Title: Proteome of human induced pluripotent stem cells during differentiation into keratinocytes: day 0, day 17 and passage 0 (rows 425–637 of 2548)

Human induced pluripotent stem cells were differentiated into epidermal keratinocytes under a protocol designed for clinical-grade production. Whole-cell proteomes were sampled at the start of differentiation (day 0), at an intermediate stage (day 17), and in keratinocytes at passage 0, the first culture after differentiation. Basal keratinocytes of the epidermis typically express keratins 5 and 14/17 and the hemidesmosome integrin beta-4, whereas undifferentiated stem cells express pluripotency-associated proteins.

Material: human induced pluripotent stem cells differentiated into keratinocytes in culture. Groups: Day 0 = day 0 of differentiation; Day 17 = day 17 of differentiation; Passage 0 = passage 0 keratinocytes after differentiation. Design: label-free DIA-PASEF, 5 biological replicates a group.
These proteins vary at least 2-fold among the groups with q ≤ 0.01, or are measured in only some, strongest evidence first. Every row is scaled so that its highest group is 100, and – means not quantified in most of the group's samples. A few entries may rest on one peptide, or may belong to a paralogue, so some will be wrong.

gene	Day 0	Day 17	Passage 0
SESN3	15	46	100
IAH1	19	70	100
ZNF219	100	30	28
CCT6B	100	47	17
TCIRG1	23	88	100
TXLNG	100	23	39
GRB10	100	20	33
KIAA1217	26	89	100
DHX33	100	25	32
IFITM3	52	21	100
WEE1	100	21	23
CASTOR2	49	100	25
NIPSNAP2	28	100	80
RTKN	30	81	100
UBE2J1	23	100	77
TNKS1BP1	19	44	100
DPYSL2	100	29	47
PLEKHA1	25	74	100
ACOX1	27	100	85
GBA1	22	100	64
S100A8	15	12	100
TMEM43	27	75	100
MVK	23	100	90
ARL15	23	74	100
PLEKHA6	17	100	30
GPT2	100	17	19
NAT10	100	29	40
KNTC1	100	30	53
SLC12A2	27	100	29
RNF138	100	22	29
POLA1	100	19	28
SMARCA2	19	100	74
CADM1	22	100	28
IKBIP	26	81	100
WRN	100	27	31
RNF14	27	64	100
SGSH	23	100	44
GNPDA2	22	65	100
DHRS7	28	100	66
SERPINB1	28	100	60
SMC4	100	27	47
NGDN	100	21	53
SLC16A1	100	44	23
DNMT3A	100	29	25
ECT2	100	22	32
PNO1	100	29	51
MAPK13	22	100	73
PKP1	11	13	100
SLC17A5	18	100	20
LMO7	30	100	61
STX12	23	100	100
PATZ1	100	30	30
MBD3	100	25	37
RNF170	26	100	52
BYSL	100	27	44
PRIM2	100	21	32
PSTPIP2	19	100	85
THEM6	18	100	76
MYL6	17	72	100
PGM2	24	100	41
DDX20	100	30	41
SERPING1	21	100	40
MYH9	27	92	100
GNL3L	100	26	29
NCAPD3	100	28	39
KLHDC4	100	25	46
POLR1G	100	24	36
NAXD	27	100	72
ARRB1	14	100	62
P3H4	31	93	100
TMEM63A	61	100	20
WDR12	100	23	32
FN3K	41	100	28
ACOT1	29	100	76
RP2	29	85	100
MTCL1	28	53	100
RRP1B	100	27	48
BMP2K	28	38	100
PBX3	24	100	67
PDK3	100	28	36
HIP1R	26	73	100
RRAS	24	100	99
BPTF	100	37	31
TPD52L1	23	68	100
ORC3	100	31	46
TCF12	100	21	29
UTP14A	100	28	52
RPF2	100	31	42
NIT2	30	100	85
PLSCR1	24	41	100
WDR47	21	44	100
CA11	100	25	23
TRIM21	22	64	100
RAB2A	33	100	63
ARID3B	100	43	26
DNTTIP2	100	31	53
RBM47	93	100	31
FLVCR1	100	26	42
SH3RF1	21	43	100
ENO2	100	37	22
RIDA	100	39	25
UBE2L6	21	34	100
MOB3A	26	89	100
AK3	29	100	62
DCAF13	100	31	46
CES1	29	100	100
RRP15	100	24	41
CIT	100	28	42
TTF2	100	29	56
HEATR1	100	31	45
NT5DC3	25	68	100
MORF4L1	100	23	23
LTV1	100	24	43
EIF1AX	100	41	16
ANO6	24	100	59
PBX1	31	100	83
MICALL1	27	70	100
ACOX3	26	100	90
DCXR	24	100	65
ZWILCH	100	31	53
ZNF268	100	31	24
PLEKHA7	27	100	77
RIOK1	100	26	49
RAD51	100	18	32
FUCA1	25	100	35
POLR1E	100	27	49
NPM3	100	28	39
SH2D4A	21	100	80
HSPB8	20	74	100
ARR3	11	100	25
TNS1	25	100	54
MBOAT7	29	100	51
CEMIP2	31	100	54
MPC2	24	73	100
PDCD4	25	100	88
BCCIP	100	27	35
PASK	100	23	26
MAP1A	25	66	100
CPNE2	27	99	100
ARHGEF12	29	72	100
CBR4	31	100	76
SUCLG2	27	100	91
AURKB	100	18	29
H6PD	21	100	68
SIRT1	100	25	28
RPS6KA3	28	100	59
SLC29A1	100	24	20
CALD1	27	58	100
MYH11	10	52	100
NOB1	100	26	39
GALK1	25	100	35
JUP	32	100	95
TTK	100	19	31
ZNF462	100	36	32
DDX18	100	34	43
MEX3A	100	29	25
TPX2	100	20	49
BSG	100	47	24
BAG2	100	23	37
OXR1	23	100	70
FCSK	26	100	75
RSL24D1	100	24	44
DHRS1	27	85	100
ARPC1B	29	97	100
NIPSNAP3A	30	100	92
SSH3	31	100	88
AGA	24	100	52
GYS1	34	100	89
TAF1B	100	23	24
ERMP1	28	100	44
AURKA	100	22	29
ARHGAP28	68	100	29
SHROOM2	33	85	100
PIGO	30	100	68
CLTB	17	100	41
APOOL	29	100	65
SLC38A2	100	22	58
ERCC6L	100	25	53
KIFC1	100	23	42
GEMIN4	100	34	48
PUM3	100	28	46
RBP1	31	100	26
DNMT1	100	33	38
HOOK3	29	100	69
MYBBP1A	100	33	53
KIF13A	32	83	100
OVCA2	27	83	100
VAV2	35	96	100
FTH1	39	100	13
GBE1	33	100	87
MAN1A2	28	100	65
ZDHHC5	27	82	100
PARVA	24	72	100
MOXD1	24	100	34
PARD6G	26	37	100
ARL8B	26	100	60
BCAM	27	100	84
IPO5	100	34	39
MDC1	100	32	39
BRI3BP	26	86	100
XPO5	100	32	41
RMI2	100	24	54
DIP2B	32	67	100
MTA3	100	39	30
UTP15	100	34	51
RRS1	100	26	38
WDR3	100	33	49
WNK3	100	37	27
HACL1	100	28	38
SH3BP1	33	100	100
CKS1B	100	21	39
RRP1	100	28	41
SOS1	35	100	99